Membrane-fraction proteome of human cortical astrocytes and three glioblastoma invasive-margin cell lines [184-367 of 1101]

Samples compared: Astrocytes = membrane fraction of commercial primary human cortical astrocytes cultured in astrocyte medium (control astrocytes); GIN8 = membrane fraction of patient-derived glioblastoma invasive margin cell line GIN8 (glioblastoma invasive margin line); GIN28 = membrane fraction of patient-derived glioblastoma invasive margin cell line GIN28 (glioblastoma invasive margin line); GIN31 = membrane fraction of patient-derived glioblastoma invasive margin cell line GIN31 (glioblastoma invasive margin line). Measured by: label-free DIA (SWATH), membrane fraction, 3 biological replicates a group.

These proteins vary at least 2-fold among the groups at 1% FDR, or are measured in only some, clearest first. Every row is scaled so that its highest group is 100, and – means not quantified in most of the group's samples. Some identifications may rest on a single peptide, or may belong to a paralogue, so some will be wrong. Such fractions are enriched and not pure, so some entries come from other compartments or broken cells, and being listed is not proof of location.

- WDR43 (WD repeat-containing protein 43) [Q15061]	Astrocytes = 100, GIN8 = 10, GIN28 = –, GIN31 = –
- RAB23 (Ras-related protein Rab-23) [Q9ULC3]	Astrocytes = 30, GIN8 = 71, GIN28 = 44, GIN31 = 100
- MFSD1 (Lysosomal dipeptide transporter MFSD1) [Q9H3U5]	Astrocytes = 41, GIN8 = 51, GIN28 = 19, GIN31 = 100
- CAPG (Macrophage-capping protein) [P40121]	Astrocytes = 42, GIN8 = 100, GIN28 = –, GIN31 = 25
- GLS (Glutaminase kidney isoform, mitochondrial) [O94925]	Astrocytes = 23, GIN8 = 43, GIN28 = 41, GIN31 = 100
- MAVS (Mitochondrial antiviral-signaling protein) [Q7Z434]	Astrocytes = 34, GIN8 = 100, GIN28 = 17, GIN31 = 66
- NQO1 (NAD(P)H dehydrogenase [quinone] 1) [P15559]	Astrocytes = 18, GIN8 = –, GIN28 = 100, GIN31 = –
- EPHB2 (Ephrin type-B receptor 2) [P29323]	Astrocytes = 29, GIN8 = 65, GIN28 = 100, GIN31 = 26
- P4HA2 (Prolyl 4-hydroxylase subunit alpha-2) [O15460]	Astrocytes = 28, GIN8 = 52, GIN28 = 100, GIN31 = 46
- LRP12 (Low-density lipoprotein receptor-related protein 12) [Q9Y561]	Astrocytes = –, GIN8 = 21, GIN28 = –, GIN31 = 100
- SLC43A3 (Equilibrative nucleobase transporter 1) [Q8NBI5]	Astrocytes = 19, GIN8 = 40, GIN28 = 78, GIN31 = 100
- DPYSL3 (Dihydropyrimidinase-related protein 3) [Q14195]	Astrocytes = 80, GIN8 = 100, GIN28 = 67, GIN31 = 22
- CD109 (CD109 antigen) [Q6YHK3]	Astrocytes = 66, GIN8 = 100, GIN28 = 24, GIN31 = 76
- RAB27B (Ras-related protein Rab-27B) [O00194]	Astrocytes = 23, GIN8 = 100, GIN28 = –, GIN31 = 22
- COPS4 (COP9 signalosome complex subunit 4) [Q9BT78]	Astrocytes = 100, GIN8 = 62, GIN28 = 12, GIN31 = 100
- PRKCA (Protein kinase C alpha type) [P17252]	Astrocytes = 62, GIN8 = 65, GIN28 = 100, GIN31 = 25
- AKR1B1 (Aldo-keto reductase family 1 member B1) [P15121]	Astrocytes = 30, GIN8 = 100, GIN28 = 87, GIN31 = 70
- CDK1 (Cyclin-dependent kinase 1) [P06493]	Astrocytes = 27, GIN8 = 100, GIN28 = 40, GIN31 = 37
- GHDC (GH3 domain-containing protein) [Q8N2G8]	Astrocytes = 19, GIN8 = 100, GIN28 = 36, GIN31 = 55
- RCN3 (Reticulocalbin-3) [Q96D15]	Astrocytes = 73, GIN8 = 30, GIN28 = 13, GIN31 = 100
- H1-5 (Histone H1.5) [P16401]	Astrocytes = 100, GIN8 = 18, GIN28 = 37, GIN31 = 43
- CSRP2 (Cysteine and glycine-rich protein 2) [Q16527]	Astrocytes = 93, GIN8 = 100, GIN28 = 62, GIN31 = 26
- CD82 (CD82 antigen) [P27701]	Astrocytes = 27, GIN8 = 51, GIN28 = 63, GIN31 = 100
- UGP2 (UTP--glucose-1-phosphate uridylyltransferase) [Q16851]	Astrocytes = 100, GIN8 = 56, GIN28 = 32, GIN31 = 29
- IGF2BP3 (Insulin-like growth factor 2 mRNA-binding protein 3) [O00425]	Astrocytes = 100, GIN8 = 52, GIN28 = 22, GIN31 = 48
- FAM3C (Protein FAM3C) [Q92520]	Astrocytes = 24, GIN8 = 34, GIN28 = 30, GIN31 = 100
- RAB27A (Ras-related protein Rab-27A) [P51159]	Astrocytes = 60, GIN8 = 100, GIN28 = 27, GIN31 = 77
- SPPL2B (Signal peptide peptidase-like 2B) [Q8TCT7]	Astrocytes = 46, GIN8 = 19, GIN28 = 51, GIN31 = 100
- YARS1 (Tyrosine--tRNA ligase, cytoplasmic) [P54577]	Astrocytes = 40, GIN8 = 64, GIN28 = 100, GIN31 = 26
- SRSF2 (Serine/arginine-rich splicing factor 2) [Q01130]	Astrocytes = 100, GIN8 = 36, GIN28 = 85, GIN31 = 27
- CAMK2D (Calcium/calmodulin-dependent protein kinase type II subunit delta) [Q13557]	Astrocytes = 85, GIN8 = 30, GIN28 = 55, GIN31 = 100
- LDLR (Low-density lipoprotein receptor) [P01130]	Astrocytes = 100, GIN8 = 57, GIN28 = 25, GIN31 = 88
- ABCF2 (ATP-binding cassette sub-family F member 2) [Q9UG63]	Astrocytes = 27, GIN8 = 43, GIN28 = 35, GIN31 = 100
- SOAT1 (Sterol O-acyltransferase 1) [P35610]	Astrocytes = 49, GIN8 = 75, GIN28 = 21, GIN31 = 100
- SYNGR2 (Synaptogyrin-2) [O43760]	Astrocytes = 63, GIN8 = 51, GIN28 = 25, GIN31 = 100
- GRHPR (Glyoxylate reductase/hydroxypyruvate reductase) [Q9UBQ7]	Astrocytes = 100, GIN8 = 26, GIN28 = 67, GIN31 = 55
- CLMP (CXADR-like membrane protein) [Q9H6B4]	Astrocytes = 27, GIN8 = 60, GIN28 = 100, GIN31 = 43
- GJA1 (Gap junction alpha-1 protein) [P17302]	Astrocytes = 75, GIN8 = 100, GIN28 = 84, GIN31 = 20
- H2BC12/H2BC12L/H2BC5/… (Histone H2B type 1-K) [O60814]	Astrocytes = 100, GIN8 = 19, GIN28 = 12, GIN31 = 15
- ISG15 (Ubiquitin-like protein ISG15) [P05161]	Astrocytes = 20, GIN8 = 100, GIN28 = 40, GIN31 = 25
- WASF2 (Actin-binding protein WASF2) [Q9Y6W5]	Astrocytes = 50, GIN8 = 100, GIN28 = 14, GIN31 = 31
- ATAD1 (Outer mitochondrial transmembrane helix translocase) [Q8NBU5]	Astrocytes = 85, GIN8 = 100, GIN28 = –, GIN31 = 22
- GLIPR2 (Golgi-associated plant pathogenesis-related protein 1) [Q9H4G4]	Astrocytes = 77, GIN8 = 26, GIN28 = 64, GIN31 = 100
- PFN2 (Profilin-2) [P35080]	Astrocytes = 100, GIN8 = 56, GIN28 = 97, GIN31 = 28
- XPNPEP1 (Xaa-Pro aminopeptidase 1) [Q9NQW7]	Astrocytes = 57, GIN8 = 36, GIN28 = 100, GIN31 = 12
- TPBG (Trophoblast glycoprotein) [Q13641]	Astrocytes = 100, GIN8 = 26, GIN28 = –, GIN31 = –
- MOSPD2 (Motile sperm domain-containing protein 2) [Q8NHP6]	Astrocytes = 26, GIN8 = 59, GIN28 = 31, GIN31 = 100
- NCEH1 (Neutral cholesterol ester hydrolase 1) [Q6PIU2]	Astrocytes = 30, GIN8 = 27, GIN28 = 44, GIN31 = 100
- HLA-DRA (HLA class II histocompatibility antigen, DR alpha chain) [P01903]	Astrocytes = 100, GIN8 = –, GIN28 = 14, GIN31 = –
- TAPBP (Tapasin) [O15533]	Astrocytes = 28, GIN8 = 100, GIN28 = 50, GIN31 = 61
- DPP9 (Dipeptidyl peptidase 9) [Q86TI2]	Astrocytes = 68, GIN8 = 12, GIN28 = 60, GIN31 = 100
- LPCAT2 (Lysophosphatidylcholine acyltransferase 2) [Q7L5N7]	Astrocytes = 100, GIN8 = –, GIN28 = –, GIN31 = 26
- MAP1A (Microtubule-associated protein 1A) [P78559]	Astrocytes = 80, GIN8 = 100, GIN28 = 28, GIN31 = 38
- KANK2 (KN motif and ankyrin repeat domain-containing protein 2) [Q63ZY3]	Astrocytes = 23, GIN8 = 64, GIN28 = 46, GIN31 = 100
- CHPF2 (Chondroitin sulfate glucuronyltransferase) [Q9P2E5]	Astrocytes = 100, GIN8 = 22, GIN28 = 13, GIN31 = 62
- MARCKS (Myristoylated alanine-rich C-kinase substrate) [P29966]	Astrocytes = 12, GIN8 = 16, GIN28 = 17, GIN31 = 100
- NPC2 (NPC intracellular cholesterol transporter 2) [P61916]	Astrocytes = 24, GIN8 = 71, GIN28 = 23, GIN31 = 100
- LMNB2 (Lamin-B2) [Q03252]	Astrocytes = 100, GIN8 = 13, GIN28 = 19, GIN31 = 36
- H2BC26 (Histone H2B type 3-B) [Q8N257]	Astrocytes = 100, GIN8 = 12, GIN28 = 11, GIN31 = 11
- CTSA (Lysosomal protective protein) [P10619]	Astrocytes = 33, GIN8 = 100, GIN28 = 34, GIN31 = 83
- IGSF8 (Immunoglobulin superfamily member 8) [Q969P0]	Astrocytes = 22, GIN8 = 100, GIN28 = 33, GIN31 = 64
- MCM4 (DNA replication licensing factor MCM4) [P33991]	Astrocytes = 21, GIN8 = 39, GIN28 = 100, GIN31 = 16
- HNRNPUL1 (Heterogeneous nuclear ribonucleoprotein U-like protein 1) [Q9BUJ2]	Astrocytes = 33, GIN8 = 21, GIN28 = 100, GIN31 = 68
- PUDP (Pseudouridine-5'-phosphatase) [Q08623]	Astrocytes = –, GIN8 = 62, GIN28 = 23, GIN31 = 100
- IGF2BP1 (Insulin-like growth factor 2 mRNA-binding protein 1) [Q9NZI8]	Astrocytes = 100, GIN8 = 33, GIN28 = –, GIN31 = –
- MCCC2 (Methylcrotonoyl-CoA carboxylase beta chain, mitochondrial) [Q9HCC0]	Astrocytes = 100, GIN8 = 81, GIN28 = 67, GIN31 = 26
- SCPEP1 (Retinoid-inducible serine carboxypeptidase) [Q9HB40]	Astrocytes = 20, GIN8 = 100, GIN28 = 41, GIN31 = 47
- ATP1B1 (Sodium/potassium-transporting ATPase subunit beta-1) [P05026]	Astrocytes = 23, GIN8 = 100, GIN28 = 71, GIN31 = 45
- BAX (Apoptosis regulator BAX) [Q07812]	Astrocytes = 100, GIN8 = 29, GIN28 = 40, GIN31 = 52
- HSD17B11 (Estradiol 17-beta-dehydrogenase 11) [Q8NBQ5]	Astrocytes = 67, GIN8 = 100, GIN28 = –, GIN31 = 12
- TPI1 (Triosephosphate isomerase) [P60174]	Astrocytes = 45, GIN8 = 23, GIN28 = 100, GIN31 = 33
- POFUT2 (GDP-fucose protein O-fucosyltransferase 2) [Q9Y2G5]	Astrocytes = 33, GIN8 = 27, GIN28 = 46, GIN31 = 100
- PLCB4 (1-phosphatidylinositol 4,5-bisphosphate phosphodiesterase beta-4) [Q15147]	Astrocytes = –, GIN8 = 26, GIN28 = –, GIN31 = 100
- ENO1 (Alpha-enolase) [P06733]	Astrocytes = 35, GIN8 = 32, GIN28 = 100, GIN31 = 45
- PUM3 (Pumilio homolog 3) [Q15397]	Astrocytes = 100, GIN8 = 14, GIN28 = 85, GIN31 = 20
- PRKCSH (Glucosidase 2 subunit beta) [P14314]	Astrocytes = 30, GIN8 = 69, GIN28 = 45, GIN31 = 100
- DHCR24 (Delta(24)-sterol reductase) [Q15392]	Astrocytes = 94, GIN8 = 91, GIN28 = 100, GIN31 = 28
- MYO1B (Unconventional myosin-Ib) [O43795]	Astrocytes = 100, GIN8 = –, GIN28 = –, GIN31 = 26
- APOOL (MICOS complex subunit MIC27) [Q6UXV4]	Astrocytes = 80, GIN8 = 28, GIN28 = 68, GIN31 = 100
- CALU (Calumenin) [O43852]	Astrocytes = 28, GIN8 = 49, GIN28 = 41, GIN31 = 100
- MMAB (Corrinoid adenosyltransferase MMAB) [Q96EY8]	Astrocytes = 100, GIN8 = 21, GIN28 = 84, GIN31 = 35
- EHD4 (EH domain-containing protein 4) [Q9H223]	Astrocytes = 100, GIN8 = 70, GIN28 = 32, GIN31 = 84
- S100A6 (Protein S100-A6) [P06703]	Astrocytes = 76, GIN8 = 82, GIN28 = 26, GIN31 = 100
- SIDT2 (SID1 transmembrane family member 2) [Q8NBJ9]	Astrocytes = 32, GIN8 = 21, GIN28 = 45, GIN31 = 100
- ANP32A (Acidic leucine-rich nuclear phosphoprotein 32 family member A) [P39687]	Astrocytes = 62, GIN8 = 72, GIN28 = 100, GIN31 = 22
- PDIA5 (Protein disulfide-isomerase A5) [Q14554]	Astrocytes = 19, GIN8 = 34, GIN28 = 100, GIN31 = 83
- ATP11C (Phospholipid-transporting ATPase IG) [Q8NB49]	Astrocytes = 70, GIN8 = 51, GIN28 = 31, GIN31 = 100
- PDLIM1 (PDZ and LIM domain protein 1) [O00151]	Astrocytes = 60, GIN8 = 86, GIN28 = 100, GIN31 = 25
- FKBP1A (Peptidyl-prolyl cis-trans isomerase FKBP1A) [P62942]	Astrocytes = 35, GIN8 = 100, GIN28 = 36, GIN31 = 77
- H3-7 (Histone H3-7) [Q5TEC6]	Astrocytes = 100, GIN8 = 18, GIN28 = 13, GIN31 = 14
- MAP1LC3B2/MAP1LC3B (Microtubule-associated protein 1 light chain 3 beta 2) [A6NCE7]	Astrocytes = 100, GIN8 = 39, GIN28 = 28, GIN31 = 72
- CROT (Peroxisomal carnitine O-octanoyltransferase) [Q9UKG9]	Astrocytes = 26, GIN8 = 88, GIN28 = 30, GIN31 = 100
- ATL3 (Atlastin-3) [Q6DD88]	Astrocytes = 34, GIN8 = 32, GIN28 = 52, GIN31 = 100
- DAG1 (Dystroglycan 1) [Q14118]	Astrocytes = 29, GIN8 = 41, GIN28 = 69, GIN31 = 100
- HSD17B7 (3-keto-steroid reductase/17-beta-hydroxysteroid dehydrogenase 7) [P56937]	Astrocytes = 100, GIN8 = 80, GIN28 = 22, GIN31 = 57
- CPT1A (Carnitine O-palmitoyltransferase 1, liver isoform) [P50416]	Astrocytes = 29, GIN8 = 56, GIN28 = 48, GIN31 = 100
- NUCB2 (Nucleobindin-2) [P80303]	Astrocytes = 18, GIN8 = 60, GIN28 = 48, GIN31 = 100
- MGST1 (Microsomal glutathione S-transferase 1) [P10620]	Astrocytes = 43, GIN8 = 100, GIN28 = 50, GIN31 = 26
- NME1 (Nucleoside diphosphate kinase A) [P15531]	Astrocytes = 58, GIN8 = 74, GIN28 = 100, GIN31 = 29
- EPHB4 (Ephrin type-B receptor 4) [P54760]	Astrocytes = 17, GIN8 = 41, GIN28 = 40, GIN31 = 100
- POFUT1 (GDP-fucose protein O-fucosyltransferase 1) [Q9H488]	Astrocytes = 22, GIN8 = 79, GIN28 = 38, GIN31 = 100
- LRRC57 (Leucine-rich repeat-containing protein 57) [Q8N9N7]	Astrocytes = 79, GIN8 = 100, GIN28 = 25, GIN31 = 99
- GBP1 (Guanylate-binding protein 1) [P32455]	Astrocytes = 29, GIN8 = 100, GIN28 = 49, GIN31 = 30
- SLC49A4 (Solute carrier family 49 member 4) [Q96SL1]	Astrocytes = –, GIN8 = 63, GIN28 = 16, GIN31 = 100
- MYLK (Myosin light chain kinase, smooth muscle) [Q15746]	Astrocytes = 65, GIN8 = 30, GIN28 = 100, GIN31 = 77
- MYADM (Myeloid-associated differentiation marker) [Q96S97]	Astrocytes = 100, GIN8 = 36, GIN28 = 48, GIN31 = 97
- TSPAN4 (Tetraspanin-4) [O14817]	Astrocytes = 26, GIN8 = 32, GIN28 = 31, GIN31 = 100
- MOXD1 (DBH-like monooxygenase protein 1) [Q6UVY6]	Astrocytes = 81, GIN8 = 60, GIN28 = 27, GIN31 = 100
- HMOX2 (Heme oxygenase 2) [P30519]	Astrocytes = 100, GIN8 = 32, GIN28 = 38, GIN31 = 42
- P4HA1 (Prolyl 4-hydroxylase subunit alpha-1) [P13674]	Astrocytes = 66, GIN8 = 32, GIN28 = 100, GIN31 = 42
- CDK17 (Cyclin-dependent kinase 17) [Q00537]	Astrocytes = 100, GIN8 = 36, GIN28 = 15, GIN31 = 21
- DIAPH3 (Protein diaphanous homolog 3) [Q9NSV4]	Astrocytes = –, GIN8 = 14, GIN28 = –, GIN31 = 100
- VCAN (Versican core protein) [P13611]	Astrocytes = 26, GIN8 = 56, GIN28 = –, GIN31 = 100
- SLC39A10 (Zinc transporter ZIP10) [Q9ULF5]	Astrocytes = 68, GIN8 = 56, GIN28 = 19, GIN31 = 100
- SCD (Stearoyl-CoA desaturase) [O00767]	Astrocytes = 100, GIN8 = 27, GIN28 = 53, GIN31 = 33
- SYDE1 (Rho GTPase-activating protein SYDE1) [Q6ZW31]	Astrocytes = 55, GIN8 = 80, GIN28 = 20, GIN31 = 100
- SEPTIN6 (Septin-6) [Q14141]	Astrocytes = 31, GIN8 = 100, GIN28 = 72, GIN31 = –
- PSME2 (Proteasome activator complex subunit 2) [Q9UL46]	Astrocytes = 47, GIN8 = 50, GIN28 = 100, GIN31 = 29
- FLNC (Filamin-C) [Q14315]	Astrocytes = 74, GIN8 = 50, GIN28 = 33, GIN31 = 100
- ICAM1 (Intercellular adhesion molecule 1) [P05362]	Astrocytes = 22, GIN8 = 50, GIN28 = 92, GIN31 = 100
- MICAL2 ([F-actin]-monooxygenase MICAL2) [O94851]	Astrocytes = 36, GIN8 = 58, GIN28 = 93, GIN31 = 100
- STAU1 (Double-stranded RNA-binding protein Staufen homolog 1) [O95793]	Astrocytes = 40, GIN8 = 81, GIN28 = 34, GIN31 = 100
- DDAH2 (Putative hydrolase DDAH2) [O95865]	Astrocytes = 59, GIN8 = 100, GIN28 = 62, GIN31 = 34
- ERBIN (Erbin) [Q96RT1]	Astrocytes = 68, GIN8 = 100, GIN28 = 53, GIN31 = 30
- TGFB2 (Transforming growth factor beta-2 proprotein) [P61812]	Astrocytes = 46, GIN8 = 25, GIN28 = –, GIN31 = 100
- CORO2B (Coronin-2B) [Q9UQ03]	Astrocytes = 100, GIN8 = –, GIN28 = 29, GIN31 = 38
- SLC3A2 (Amino acid transporter heavy chain SLC3A2) [P08195]	Astrocytes = 45, GIN8 = 46, GIN28 = 100, GIN31 = 26
- TXN (Thioredoxin) [P10599]	Astrocytes = 22, GIN8 = 100, GIN28 = 61, GIN31 = 25
- LMBRD1 (Lysosomal cobalamin transport escort protein LMBD1) [Q9NUN5]	Astrocytes = 36, GIN8 = 63, GIN28 = 24, GIN31 = 100
- GLUD1 (Glutamate dehydrogenase 1, mitochondrial) [P00367]	Astrocytes = 100, GIN8 = 32, GIN28 = 41, GIN31 = 43
- TFRC (Transferrin receptor protein 1) [P02786]	Astrocytes = 33, GIN8 = 46, GIN28 = 100, GIN31 = 44
- PPIH (Peptidyl-prolyl cis-trans isomerase H) [O43447]	Astrocytes = 28, GIN8 = 100, GIN28 = 89, GIN31 = 52
- GRAMD2B (GRAM domain-containing protein 2B) [Q96HH9]	Astrocytes = –, GIN8 = 44, GIN28 = 25, GIN31 = 100
- ME2 (NAD-dependent malic enzyme, mitochondrial) [P23368]	Astrocytes = 100, GIN8 = 59, GIN28 = 28, GIN31 = 69
- DHRS7 (Dehydrogenase/reductase SDR family member 7) [Q9Y394]	Astrocytes = 100, GIN8 = 97, GIN28 = 36, GIN31 = 97
- PSMB10 (Proteasome subunit beta type-10) [P40306]	Astrocytes = –, GIN8 = 20, GIN28 = 100, GIN31 = –
- NAMPT (Nicotinamide phosphoribosyltransferase) [P43490]	Astrocytes = 35, GIN8 = 100, GIN28 = 81, GIN31 = 97
- SRM (Spermidine synthase) [P19623]	Astrocytes = 53, GIN8 = 32, GIN28 = 100, GIN31 = 73
- C3 (Complement C3) [P01024]	Astrocytes = 71, GIN8 = 57, GIN28 = 24, GIN31 = 100
- B4GALT1 (Beta-1,4-galactosyltransferase 1) [P15291]	Astrocytes = 34, GIN8 = 27, GIN28 = 100, GIN31 = 50
- ROR1 (Inactive tyrosine-protein kinase transmembrane receptor ROR1) [Q01973]	Astrocytes = 33, GIN8 = 21, GIN28 = 100, GIN31 = 53
- ATP2B1 (Plasma membrane calcium-transporting ATPase 1) [P20020]	Astrocytes = 35, GIN8 = 100, GIN28 = 78, GIN31 = 87
- TSPAN3 (Tetraspanin-3) [O60637]	Astrocytes = 63, GIN8 = 91, GIN28 = 26, GIN31 = 100
- EEA1 (Early endosome antigen 1) [Q15075]	Astrocytes = 30, GIN8 = 75, GIN28 = 79, GIN31 = 100
- FILIP1 (Filamin-A-interacting protein 1) [Q7Z7B0]	Astrocytes = –, GIN8 = 59, GIN28 = 22, GIN31 = 100
- PON2 (Serum paraoxonase/arylesterase 2) [Q15165]	Astrocytes = 78, GIN8 = 59, GIN28 = 36, GIN31 = 100
- GRN (Progranulin) [P28799]	Astrocytes = 32, GIN8 = 100, GIN28 = 21, GIN31 = 60
- AASS (Alpha-aminoadipic semialdehyde synthase, mitochondrial) [Q9UDR5]	Astrocytes = 100, GIN8 = 35, GIN28 = 35, GIN31 = 59
- TST (Thiosulfate sulfurtransferase) [Q16762]	Astrocytes = 100, GIN8 = 24, GIN28 = 29, GIN31 = 37
- HPCAL1 (Hippocalcin-like protein 1) [P37235]	Astrocytes = 30, GIN8 = 100, GIN28 = 37, GIN31 = 24
- CNN2 (Calponin-2) [Q99439]	Astrocytes = 100, GIN8 = 43, GIN28 = 36, GIN31 = 79
- SPECC1L (Cytospin-A) [Q69YQ0]	Astrocytes = 27, GIN8 = 76, GIN28 = 46, GIN31 = 100
- EIF1AX (Eukaryotic translation initiation factor 1A, X-chromosomal) [P47813]	Astrocytes = 35, GIN8 = 64, GIN28 = 66, GIN31 = 100
- CTSD (Cathepsin D) [P07339]	Astrocytes = 23, GIN8 = 78, GIN28 = 100, GIN31 = 77
- RNPS1 (RNA-binding protein with serine-rich domain 1) [Q15287]	Astrocytes = 100, GIN8 = 21, GIN28 = 28, GIN31 = –
- NF2 (Merlin) [P35240]	Astrocytes = 72, GIN8 = 47, GIN28 = 31, GIN31 = 100
- ITGA3 (Integrin alpha-3) [P26006]	Astrocytes = 47, GIN8 = 82, GIN28 = 33, GIN31 = 100
- SORT1 (Sortilin) [Q99523]	Astrocytes = 100, GIN8 = 31, GIN28 = –, GIN31 = 41
- EEF1G (Elongation factor 1-gamma) [P26641]	Astrocytes = 42, GIN8 = 42, GIN28 = 100, GIN31 = 33
- AMPD2 (AMP deaminase 2) [Q01433]	Astrocytes = 28, GIN8 = 81, GIN28 = 100, GIN31 = 94
- ANTXR1 (Anthrax toxin receptor 1) [Q9H6X2]	Astrocytes = 80, GIN8 = 100, GIN28 = 24, GIN31 = 100
- RAB22A (Ras-related protein Rab-22A) [Q9UL26]	Astrocytes = 39, GIN8 = 77, GIN28 = 35, GIN31 = 100
- CADM1 (Cell adhesion molecule 1) [Q9BY67]	Astrocytes = 62, GIN8 = 100, GIN28 = 84, GIN31 = 25
- DDAH1 (N(G),N(G)-dimethylarginine dimethylaminohydrolase 1) [O94760]	Astrocytes = 63, GIN8 = 33, GIN28 = 29, GIN31 = 100
- ITGA11 (Integrin alpha-11) [Q9UKX5]	Astrocytes = 30, GIN8 = 38, GIN28 = 100, GIN31 = 24
- ABCA1 (Phospholipid-transporting ATPase ABCA1) [O95477]	Astrocytes = 100, GIN8 = 28, GIN28 = –, GIN31 = –
- PLOD3 (Multifunctional procollagen lysine hydroxylase and glycosyltransferase LH3) [O60568]	Astrocytes = 35, GIN8 = 58, GIN28 = 37, GIN31 = 100
- RNH1 (Ribonuclease inhibitor) [P13489]	Astrocytes = 60, GIN8 = 33, GIN28 = 100, GIN31 = 84
- WARS1 (Tryptophan--tRNA ligase, cytoplasmic) [P23381]	Astrocytes = 58, GIN8 = 52, GIN28 = 100, GIN31 = 27
- AIDA (Axin interactor, dorsalization-associated protein) [Q96BJ3]	Astrocytes = 60, GIN8 = 100, GIN28 = 29, GIN31 = 80
- GIPC1 (PDZ domain-containing protein GIPC1) [O14908]	Astrocytes = 44, GIN8 = 100, GIN28 = 33, GIN31 = 74
- NRP2 (Neuropilin-2) [O60462]	Astrocytes = 45, GIN8 = 40, GIN28 = 26, GIN31 = 100
- LDAH (Lipid droplet-associated hydrolase) [Q9H6V9]	Astrocytes = 100, GIN8 = 38, GIN28 = 31, GIN31 = 25
- SH3KBP1 (SH3 domain-containing kinase-binding protein 1) [Q96B97]	Astrocytes = –, GIN8 = 100, GIN28 = 38, GIN31 = 32
- SFXN1 (Sideroflexin-1) [Q9H9B4]	Astrocytes = 100, GIN8 = 83, GIN28 = 92, GIN31 = 30
- TWF2 (Twinfilin-2) [Q6IBS0]	Astrocytes = 100, GIN8 = 84, GIN28 = 99, GIN31 = 37
- SGPL1 (Sphingosine-1-phosphate lyase 1) [O95470]	Astrocytes = 100, GIN8 = 48, GIN28 = 55, GIN31 = 32
- SCD5 (Stearoyl-CoA desaturase 5) [Q86SK9]	Astrocytes = 100, GIN8 = 20, GIN28 = –, GIN31 = –
- DCBLD2 (Discoidin, CUB and LCCL domain-containing protein 2) [Q96PD2]	Astrocytes = 100, GIN8 = 48, GIN28 = 31, GIN31 = 62
- LAMB1 (Laminin subunit beta-1) [P07942]	Astrocytes = 56, GIN8 = 100, GIN28 = 34, GIN31 = 54
- NMNAT1 (Nicotinamide/nicotinic acid mononucleotide adenylyltransferase 1) [Q9HAN9]	Astrocytes = 30, GIN8 = 31, GIN28 = 100, GIN31 = 74
- HLA-C (HLA class I histocompatibility antigen, C alpha chain) [P10321]	Astrocytes = 40, GIN8 = 100, GIN28 = 34, GIN31 = 47
- GATB (Glutamyl-tRNA(Gln) amidotransferase subunit B, mitochondrial) [O75879]	Astrocytes = 34, GIN8 = 58, GIN28 = 100, GIN31 = 21
- SH3GLB1 (Endophilin-B1) [Q9Y371]	Astrocytes = 50, GIN8 = 100, GIN28 = 28, GIN31 = 65